Cationic metabolites in mouse gastrocnemius muscle after 48 h fasting or Lewis lung carcinoma growth

Gastrocnemius muscle was compared among fed control mice, mice deprived of food for 48 hours, and mice carrying a subcutaneous Lewis lung carcinoma for 4 weeks, a standard model of cancer cachexia. All were male C57BL/6J mice about 4 months old. Both starvation and cachexia break down muscle protein, but they do so through different systemic signals. Polar cations were measured by capillary electrophoresis–mass spectrometry.

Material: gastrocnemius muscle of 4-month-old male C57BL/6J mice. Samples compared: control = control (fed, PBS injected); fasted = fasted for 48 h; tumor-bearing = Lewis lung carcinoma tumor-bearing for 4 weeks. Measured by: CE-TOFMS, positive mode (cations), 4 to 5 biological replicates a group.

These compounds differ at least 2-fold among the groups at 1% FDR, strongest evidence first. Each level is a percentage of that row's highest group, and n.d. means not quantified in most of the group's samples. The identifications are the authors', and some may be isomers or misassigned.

| molecule | control | fasted | tumor-bearing |
| --- | --- | --- | --- |
| 2-Aminobutyric acid | 7 | 100 | 11 |
| Ophthalmic acid | 18 | 100 | 26 |
| Trigonelline | 100 | 19 | 91 |
| Ornithine | 52 | 28 | 100 |
| Stachydrine | 100 | 24 | 90 |
| Choline | 26 | 87 | 100 |
| N6-Methyllysine | 49 | 25 | 100 |
| N6,N6,N6-Trimethyllysine | 25 | 100 | 31 |
| Sarcosine | 100 | 26 | 73 |
| Leucine | 28 | 100 | 35 |
| Betaine | 85 | 41 | 100 |
| Ethanolamine | 41 | 100 | 48 |
| Spermine | 100 | 29 | 79 |
| Cytidine | 33 | 100 | 56 |
| ADMA | 50 | 33 | 100 |
| S-Adenosylmethionine | 37 | 100 | 41 |
| Methionine sulfoxide | 89 | 38 | 100 |
| Putrescine | 38 | 90 | 100 |
| Isoleucine | 41 | 100 | 49 |
| Asparagine | 40 | 100 | 76 |
| Deoxycytidine | 40 | 100 | 72 |
| 1-Methyladenosine | 35 | 100 | 84 |
| Gly-Gly | 41 | 100 | 86 |
| N1-Methyl-4-pyridone-5-carboxamide | 36 | 100 | 35 |
| beta-Alanine | 69 | 40 | 100 |
| N1-Acetylspermidine | 36 | 100 | 84 |
| S-Adenosylhomocysteine | 79 | 100 | 40 |
| Thymidine | 45 | 82 | 100 |
| Glutamic acid | 100 | 48 | 41 |
| Glutathione disulfide | 100 | 60 | 45 |

Muscle from fasted mice has the highest leucine and isoleucine, as expected when protein is broken down. The same muscle is also highest in ophthalmic acid and 2-aminobutyric acid, a pair that accumulates when glutathione synthesis is strained. Stachydrine and trigonelline, which come from plant-based chow, fall sharply with fasting but not in tumor-bearing mice, while ornithine and putrescine peak in the tumor-bearing group, pointing to altered polyamine metabolism in cachexia.